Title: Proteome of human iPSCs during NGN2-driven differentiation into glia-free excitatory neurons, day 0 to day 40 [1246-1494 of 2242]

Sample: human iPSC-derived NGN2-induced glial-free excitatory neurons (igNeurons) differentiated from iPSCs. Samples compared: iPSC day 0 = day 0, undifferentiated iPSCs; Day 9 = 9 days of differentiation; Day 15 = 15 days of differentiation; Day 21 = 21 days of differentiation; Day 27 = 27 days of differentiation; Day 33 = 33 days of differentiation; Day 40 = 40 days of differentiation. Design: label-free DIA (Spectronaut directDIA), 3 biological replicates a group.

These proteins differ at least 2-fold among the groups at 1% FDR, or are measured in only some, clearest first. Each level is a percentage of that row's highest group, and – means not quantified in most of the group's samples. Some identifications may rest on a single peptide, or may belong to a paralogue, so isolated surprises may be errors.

gene_name	description	iPSC day 0	Day 9	Day 15	Day 21	Day 27	Day 33	Day 40
EXOSC10	Exosome complex component 10	100	28	22	19	15	19	–
DDX39B	Spliceosome RNA helicase DDX39B	100	91	71	57	48	39	34
ERAL1	GTPase Era, mitochondrial	100	14	–	15	–	8	–
CDH10	Cadherin-10	–	25	54	76	64	86	100
UQCRC1	Cytochrome b-c1 complex subunit 1, mitochondrial	38	59	69	78	87	87	100
VPS11	Vacuolar protein sorting-associated protein 11 homolog	23	70	100	98	93	93	91
ABI2	Abl interactor 2	28	82	89	88	95	91	100
SPOCK2	Testican-2	–	90	100	69	57	48	41
RAP2A	Ras-related protein Rap-2a	19	54	74	72	71	75	100
ATCAY	Caytaxin	20	74	100	100	92	96	78
EEA1	Early endosome antigen 1	26	53	82	87	93	99	100
NPEPPS	Puromycin-sensitive aminopeptidase	43	70	100	97	91	92	89
HNRNPU	Heterogeneous nuclear ribonucleoprotein U	100	93	87	69	53	40	30
SARNP	SAP domain-containing ribonucleoprotein	100	79	59	49	46	40	33
UBE2K	Ubiquitin-conjugating enzyme E2 K	100	38	33	35	35	39	38
METAP1	Methionine aminopeptidase 1	100	35	37	21	33	26	17
WDR77	Methylosome protein WDR77	100	54	55	51	45	41	40
VAPA	Vesicle-associated membrane protein-associated protein A	36	62	67	78	87	83	100
ABR	Active breakpoint cluster region-related protein	22	82	95	87	92	91	100
HIBCH	3-hydroxyisobutyryl-CoA hydrolase, mitochondrial	33	32	42	53	73	91	100
RBMX	RNA-binding motif protein, X chromosome	100	56	56	43	34	30	24
IPO7	Importin-7	100	40	33	39	36	38	37
ARPC1B	Actin-related protein 2/3 complex subunit 1B	100	27	32	34	31	42	41
NOL9	Polynucleotide 5'-hydroxyl-kinase NOL9	100	50	43	29	34	24	21
TBRG4	FAST kinase domain-containing protein 4	100	30	17	19	31	42	38
IDH2	Isocitrate dehydrogenase [NADP], mitochondrial	34	56	82	76	95	100	97
SLC25A24	Mitochondrial adenyl nucleotide antiporter SLC25A24	31	100	92	82	79	71	76
TOR1AIP1	Torsin-1A-interacting protein 1	100	58	40	38	28	27	27
LRRC59	Leucine-rich repeat-containing protein 59	100	67	40	39	34	35	34
STEEP1	STING ER exit protein	100	14	–	–	–	–	–
MSN	Moesin	57	100	70	54	40	43	43
PCYT1A	Choline-phosphate cytidylyltransferase A	100	–	–	22	–	–	15
NHP2	H/ACA ribonucleoprotein complex subunit 2	100	31	20	22	21	17	18
NONO	Non-POU domain-containing octamer-binding protein	100	84	77	60	53	41	35
HPCAL1	Hippocalcin-like protein 1	–	26	36	67	75	90	100
TLN1	Talin-1	100	30	18	20	6	6	27
NDUFB7	NADH dehydrogenase [ubiquinone] 1 beta subcomplex subunit 7	26	56	39	68	69	96	100
MAP7D1	MAP7 domain-containing protein 1	27	52	100	86	89	87	99
NANS	N-acetylneuraminate-9-phosphate synthase	31	60	75	74	78	100	98
LAMA1	Laminin subunit alpha-1	100	11	13	12	11	9	11
ARHGEF7	Rho guanine nucleotide exchange factor 7	35	56	84	100	95	88	89
LIN28B	Protein lin-28 homolog B	43	95	100	78	63	44	35
DHX29	ATP-dependent RNA helicase DHX29	100	47	41	38	37	30	24
KIRREL1	Kin of IRRE-like protein 1	25	55	96	100	75	78	64
KIF2C	Kinesin-like protein KIF2C	100	15	–	–	–	–	–
GRHPR	Glyoxylate reductase/hydroxypyruvate reductase	24	65	62	63	85	85	100
DICER1	Endoribonuclease Dicer	31	84	100	89	89	79	68
CLUH	Clustered mitochondria protein homolog	100	32	28	29	30	30	32
EPB41L2	Band 4.1-like protein 2	100	24	18	8	6	16	12
MAN2A1	Alpha-mannosidase 2	100	51	19	18	–	–	–
TMEM11	Transmembrane protein 11, mitochondrial	31	43	49	65	82	86	100
RAC3	Ras-related C3 botulinum toxin substrate 3	24	26	40	68	88	89	100
NUDCD3	NudC domain-containing protein 3	15	57	66	77	90	90	100
SMAP1	Stromal membrane-associated protein 1	34	51	68	74	82	84	100
UBE2I	SUMO-conjugating enzyme UBC9	100	90	61	46	38	39	29
AP2A1	AP-2 complex subunit alpha-1	39	47	68	69	83	89	100
ACTR3	Actin-related protein 3	38	80	97	100	95	88	87
RABEP1	Rab GTPase-binding effector protein 1	28	70	89	92	100	94	89
NOL6	Nucleolar protein 6	100	16	10	9	9	8	12
EPRS1	Bifunctional glutamate/proline--tRNA ligase	100	36	44	40	46	44	45
MARCHF5	E3 ubiquitin-protein ligase MARCHF5	28	65	76	85	88	94	100
TRMT112	Multifunctional methyltransferase subunit TRM112-like protein	100	30	27	29	28	29	28
ANAPC7	Anaphase-promoting complex subunit 7	100	54	38	38	37	26	25
ATXN2L	Ataxin-2-like protein	100	36	38	47	47	34	45
HACD3	Very-long-chain (3R)-3-hydroxyacyl-CoA dehydratase 3	38	100	95	93	89	86	92
RALB	Ras-related protein Ral-B	–	31	40	55	65	84	100
FTL	Ferritin light chain	100	37	32	33	24	28	16
RAVER1	Ribonucleoprotein PTB-binding 1	100	17	–	13	–	–	–
PCDH1	Protocadherin-1	90	30	49	68	81	85	100
PRMT5	Protein arginine N-methyltransferase 5	100	50	52	46	42	40	40
SORD	Sorbitol dehydrogenase	100	47	49	43	38	35	35
SH3BGRL	Adapter SH3BGRL	30	100	88	59	51	40	38
SEMA4C	Semaphorin-4C	27	84	100	80	75	84	78
WDFY3	WD repeat and FYVE domain-containing protein 3	25	100	89	73	94	80	78
OGDH	2-oxoglutarate dehydrogenase complex component E1	31	76	78	91	90	93	100
SLC39A14	Metal cation symporter ZIP14	100	24	23	22	21	24	25
ERGIC1	Endoplasmic reticulum-Golgi intermediate compartment protein 1	36	64	85	98	99	100	97
RPS16	Small ribosomal subunit protein uS9	100	36	26	26	34	31	29
RBBP4	Histone-binding protein RBBP4	100	68	49	45	49	33	23
NUP107	Nuclear pore complex protein Nup107	100	43	36	31	25	21	19
ACADVL	Very long-chain specific acyl-CoA dehydrogenase, mitochondrial	29	56	49	52	65	74	100
CLIC4	Chloride intracellular channel protein 4	100	40	40	30	19	25	6
RPS27A	Ubiquitin-ribosomal protein eS31 fusion protein	100	24	24	25	20	19	15
SRP14	Signal recognition particle 14 kDa protein	100	94	49	40	36	41	33
TIMM13	Mitochondrial import inner membrane translocase subunit Tim13	100	40	25	38	45	59	60
AGAP1	Arf-GAP with GTPase, ANK repeat and PH domain-containing protein 1	14	49	71	71	83	89	100
SNRPA1	U2 small nuclear ribonucleoprotein A'	100	52	36	34	29	21	20
SELENOH	Selenoprotein H	100	42	12	–	–	–	–
SH3BGRL3	SH3 domain-binding glutamic acid-rich-like protein 3	21	100	54	89	90	81	89
PNPLA4	Patatin-like phospholipase domain-containing protein 4	27	92	85	73	67	83	100
EIF4A2	Eukaryotic initiation factor 4A-II	34	76	86	97	100	81	78
AHNAK2	Protein AHNAK2	–	–	19	24	44	59	100
ATP1A1	Sodium/potassium-transporting ATPase subunit alpha-1	36	43	55	62	72	87	100
TARDBP	TAR DNA-binding protein 43	100	74	73	59	50	44	41
SEPTIN5	Septin-5	–	28	61	78	91	93	100
PITHD1	PITH domain-containing protein 1	32	44	69	94	96	100	83
SEC24D	Protein transport protein Sec24D	100	12	8	8	15	18	15
IMPACT	Protein IMPACT	100	15	–	15	–	–	–
RPL30	Large ribosomal subunit protein eL30	100	52	25	24	28	28	26
SNCA	Alpha-synuclein	–	38	54	87	76	88	100
TRAP1	Heat shock protein 75 kDa, mitochondrial	100	53	42	43	49	53	58
SYT11	Synaptotagmin-11	12	83	97	100	93	88	84
RELCH	RAB11-binding protein RELCH	35	80	88	88	92	90	100
TRMT1	tRNA (guanine(26)-N(2))-dimethyltransferase	100	15	15	8	10	9	12
PPOX	Protoporphyrinogen oxidase	26	54	58	65	78	82	100
MAPT	Microtubule-associated protein tau	–	28	62	78	79	93	100
MRPS23	Small ribosomal subunit protein mS23	100	48	35	39	48	54	61
SYNCRIP	Heterogeneous nuclear ribonucleoprotein Q	100	44	44	39	35	33	31
IARS2	Isoleucine--tRNA ligase, mitochondrial	37	49	61	67	75	93	100
MT-ND4	NADH-ubiquinone oxidoreductase chain 4	21	48	46	54	67	89	100
CADM3	Cell adhesion molecule 3	–	33	63	83	76	93	100
UBA1	Ubiquitin-like modifier-activating enzyme 1	31	97	100	89	88	82	81
SFPQ	Splicing factor, proline- and glutamine-rich	100	96	91	73	60	49	39
RPL37A	Large ribosomal subunit protein eL43	100	33	35	28	32	33	27
PCBP3	Poly(rC)-binding protein 3	100	49	31	27	32	25	28
SSBP3	Single-stranded DNA-binding protein 3	66	100	61	46	34	30	24
C2CD4C	C2 calcium-dependent domain-containing protein 4C	68	21	41	57	78	83	100
IPO8	Importin-8	100	21	25	22	21	20	23
FAM136A	Protein FAM136A	100	26	24	31	37	65	57
SEL1L	Protein sel-1 homolog 1	29	66	79	75	80	81	100
RPL10	Large ribosomal subunit protein uL16	100	26	22	21	26	24	25
PCBP1	Poly(rC)-binding protein 1	100	48	45	42	41	40	40
FERMT2	Fermitin family homolog 2	100	47	40	37	35	36	36
VCPIP1	Deubiquitinating protein VCPIP1	37	74	85	92	91	96	100
POLD2	DNA polymerase delta subunit 2	100	–	6	13	–	–	–
HMOX2	Heme oxygenase 2	33	56	46	67	81	93	100
REEP5	Receptor expression-enhancing protein 5	28	54	39	53	72	77	100
NDUFA5	NADH dehydrogenase [ubiquinone] 1 alpha subcomplex subunit 5	27	51	41	64	74	88	100
RHOT2	Mitochondrial Rho GTPase 2	25	94	89	73	85	100	94
NDUFA13	NADH dehydrogenase [ubiquinone] 1 alpha subcomplex subunit 13	29	43	42	58	71	82	100
TSC2	Tuberin	32	78	95	100	87	79	82
BAIAP2	BAR/IMD domain-containing adapter protein 2	25	97	70	81	88	84	100
ATP5MG	ATP synthase F(0) complex subunit g, mitochondrial	21	50	36	58	67	85	100
KIAA0513	Uncharacterized protein KIAA0513	16	42	68	79	100	90	97
PYM1	Partner of Y14 and mago	100	59	46	46	35	39	29
GDAP1	Ganglioside-induced differentiation-associated protein 1	14	71	42	83	91	81	100
EPCAM	Epithelial cell adhesion molecule	100	35	32	28	29	32	25
PIN4	Peptidyl-prolyl cis-trans isomerase NIMA-interacting 4	100	39	22	27	17	19	28
PRMT8	Protein arginine N-methyltransferase 8	–	100	94	53	41	32	31
YWHAZ	14-3-3 protein zeta/delta	29	87	66	82	89	100	95
BAX	Apoptosis regulator BAX	75	100	58	54	41	38	28
PUM3	Pumilio homolog 3	100	32	48	22	5	–	–
EIF3E	Eukaryotic translation initiation factor 3 subunit E	100	46	25	27	34	29	35
RNPEP	Aminopeptidase B	100	72	62	50	51	35	37
DHX9	ATP-dependent RNA helicase A	100	88	75	55	44	37	34
CDC5L	Cell division cycle 5-like protein	100	73	57	43	33	29	29
ILF3	Interleukin enhancer-binding factor 3	100	83	66	44	31	30	27
SEC61A1	Protein transport protein Sec61 subunit alpha isoform 1	100	86	60	42	36	29	32
MAP1S	Microtubule-associated protein 1S	38	73	98	92	99	96	100
DDX19A	ATP-dependent RNA helicase DDX19A	100	14	–	–	–	–	–
DYNC1LI1	Cytoplasmic dynein 1 light intermediate chain 1	40	100	92	88	86	79	79
RPA2	Replication protein A 32 kDa subunit	100	48	41	33	28	28	25
PRKG1	cGMP-dependent protein kinase 1	–	100	91	60	36	33	24
HSPH1	Heat shock protein 105 kDa	98	46	55	71	87	92	100
MTMR9	Myotubularin-related protein 9	7	60	92	95	90	100	96
AGPS	Alkyldihydroxyacetonephosphate synthase, peroxisomal	100	38	39	54	64	66	74
AGPAT1	1-acyl-sn-glycerol-3-phosphate acyltransferase alpha	23	95	93	100	68	75	82
GPHN	Gephyrin	35	78	88	95	98	97	100
SLC44A1	Choline transporter-like protein 1	100	38	43	43	41	32	31
NAPA	Alpha-soluble NSF attachment protein	26	86	58	84	76	100	87
VASP	Vasodilator-stimulated phosphoprotein	100	66	46	37	35	37	34
ERH	Enhancer of rudimentary homolog	100	73	42	46	37	43	36
ATP5PO	ATP synthase peripheral stalk subunit OSCP, mitochondrial	29	59	54	65	70	85	100
DKC1	H/ACA ribonucleoprotein complex subunit DKC1	100	34	31	22	18	17	17
TOMM70	Mitochondrial import receptor subunit TOM70	38	53	55	65	77	92	100
ELP3	Elongator complex protein 3	100	26	25	27	30	34	39
NAA15	N-alpha-acetyltransferase 15, NatA auxiliary subunit	100	38	31	31	34	32	33
PRKDC	DNA-dependent protein kinase catalytic subunit	100	76	66	50	44	26	31
NELFCD	Negative elongation factor C/D	100	23	29	11	–	–	17
WDR4	tRNA (guanine-N(7)-)-methyltransferase non-catalytic subunit WDR4	100	23	13	21	18	12	–
ACSL4	Long-chain-fatty-acid--CoA ligase 4	40	59	80	84	82	89	100
KHDRBS1	KH domain-containing, RNA-binding, signal transduction-associated protein 1	88	100	87	69	53	45	37
TCAF1	TRPM8 channel-associated factor 1	37	98	89	100	95	82	72
RUVBL1	RuvB-like 1	100	63	61	52	48	45	45
NUP35	Nucleoporin NUP35	100	62	21	25	28	12	26
CDKAL1	Threonylcarbamoyladenosine tRNA methylthiotransferase	100	31	19	14	26	–	–
SPOCK3	Testican-3	–	23	75	100	77	79	59
MTPN	Myotrophin	18	59	75	79	58	100	54
PDIA4	Protein disulfide-isomerase A4	100	77	58	52	49	44	43
GNAI3	Guanine nucleotide-binding protein G(i) subunit alpha-3	27	39	41	48	69	81	100
NCDN	Neurochondrin	39	84	79	98	100	98	84
SF3B6	Splicing factor 3B subunit 6	100	46	39	31	27	30	22
ELP2	Elongator complex protein 2	100	40	29	39	49	19	29
CUL5	Cullin-5	32	89	97	89	81	85	100
NCBP1	Nuclear cap-binding protein subunit 1	100	68	55	49	44	32	33
YWHAH	14-3-3 protein eta	32	44	43	71	80	100	85
EWSR1	RNA-binding protein EWS	100	85	82	68	48	43	36
EIF1	Eukaryotic translation initiation factor 1	100	75	15	30	40	21	18
THUMPD3	tRNA (guanine(6)-N(2))-methyltransferase THUMP3	100	27	23	19	15	12	29
SMAD4	Mothers against decapentaplegic homolog 4	100	29	40	38	23	15	16
EPB41L5	Band 4.1-like protein 5	100	61	40	34	28	22	–
SCAMP3	Secretory carrier-associated membrane protein 3	37	70	86	95	83	92	100
GTF2F1	General transcription factor IIF subunit 1	100	55	43	32	29	29	23
EIF4A1	Eukaryotic initiation factor 4A-I	100	33	18	17	28	24	25
DDX17	Probable ATP-dependent RNA helicase DDX17	100	95	90	70	62	52	43
ROR1	Inactive tyrosine-protein kinase transmembrane receptor ROR1	100	47	–	–	–	–	15
RALY	RNA-binding protein Raly	24	100	83	62	50	37	32
APEH	Acylamino-acid-releasing enzyme	100	45	42	41	49	56	63
NIT1	Deaminated glutathione amidase	30	66	61	67	63	78	100
LEMD3	Inner nuclear membrane protein Man1	100	22	25	27	24	27	28
SERPINI1	Neuroserpin	–	96	100	91	61	46	42
LRSAM1	E3 ubiquitin-protein ligase LRSAM1	37	87	78	85	92	100	98
HDGFL2	Hepatoma-derived growth factor-related protein 2	100	63	40	37	36	30	30
RAP1GAP2	Rap1 GTPase-activating protein 2	31	30	53	79	87	100	89
SRP9	Signal recognition particle 9 kDa protein	100	95	55	42	37	40	33
NUP43	Nucleoporin Nup43	100	48	44	45	50	25	57
EIF3K	Eukaryotic translation initiation factor 3 subunit K	100	34	28	29	31	31	26
RCN1	Reticulocalbin-1	79	100	48	41	38	45	45
TOM1	Target of Myb1 membrane trafficking protein	27	96	79	80	98	100	97
DAPK1	Death-associated protein kinase 1	54	100	85	71	52	37	35
OSBPL8	Oxysterol-binding protein-related protein 8	27	100	85	84	63	48	51
MRM3	rRNA methyltransferase 3, mitochondrial	100	34	–	–	26	25	27
ACTR2	Actin-related protein 2	41	76	98	100	91	85	83
XPO5	Exportin-5	100	40	29	22	26	22	20
ORC5	Origin recognition complex subunit 5	100	20	–	–	–	–	–
MVP	Major vault protein	9	77	57	61	66	81	100
MTCH2	Mitochondrial carrier homolog 2	33	67	75	86	96	100	99
UPF3B	Regulator of nonsense transcripts 3B	100	42	39	32	22	23	13
NFYC	Nuclear transcription factor Y subunit gamma	100	25	24	17	18	8	13
HEXIM1	Protein HEXIM1	100	29	20	26	31	–	26
SEPTIN7	Septin-7	34	75	84	85	97	85	100
FSD1L	FSD1-like protein	–	18	40	72	100	90	75
P4HB	Protein disulfide-isomerase	100	69	44	41	45	43	45
SLC4A7	Sodium bicarbonate cotransporter 3	82	38	31	37	60	73	100
GSTO1	Glutathione S-transferase omega-1	28	100	50	50	51	52	46
VPS28	Vacuolar protein sorting-associated protein 28 homolog	29	76	76	92	85	100	84
NDUFAF3	NADH dehydrogenase [ubiquinone] 1 alpha subcomplex assembly factor 3	32	61	70	75	80	87	100
STT3A	Dolichyl-diphosphooligosaccharide--protein glycosyltransferase subunit STT3A	100	79	66	47	43	39	37
PRKCD	Protein kinase C delta type	15	–	–	51	44	100	90
ESYT1	Extended synaptotagmin-1	100	62	43	41	42	39	37
CNOT3	CCR4-NOT transcription complex subunit 3	100	60	65	53	44	39	34
SIAE	Sialate O-acetylesterase	–	35	55	58	74	88	100
ARVCF	Splicing regulator ARVCF	33	63	86	100	100	99	98
VRTN	Vertnin	100	6	–	24	–	–	–
PLPPR1	Phospholipid phosphatase-related protein type 1	–	27	61	87	100	98	100
CDK9	Cyclin-dependent kinase 9	100	64	38	33	33	29	26
PDHX	Pyruvate dehydrogenase protein X component, mitochondrial	33	44	46	49	68	71	100
DPP6	A-type potassium channel modulatory protein DPP6	–	30	55	73	79	92	100
SNRPD1	Small nuclear ribonucleoprotein Sm D1	100	49	63	33	30	17	22
PLA2G15	Lysosomal phospholipase A and acyltransferase	24	61	78	96	85	99	100
NUP62	Nuclear pore glycoprotein p62	100	43	43	39	28	33	29
EIF2S2	Eukaryotic translation initiation factor 2 subunit 2	100	41	36	31	37	34	32
POTEF	POTE ankyrin domain family member F	32	89	100	92	83	74	63
BPNT1	3'(2'),5'-bisphosphate nucleotidase 1	35	100	92	93	94	88	80
ANKFY1	Rabankyrin-5	39	60	87	93	95	95	100
TFRC	Transferrin receptor protein 1	100	40	47	45	39	33	33
CC2D1A	Coiled-coil and C2 domain-containing protein 1A	36	37	47	66	84	81	100
INTS4	Integrator complex subunit 4	100	22	10	–	–	–	–
EMG1	Ribosomal RNA small subunit methyltransferase NEP1	100	23	16	–	–	–	–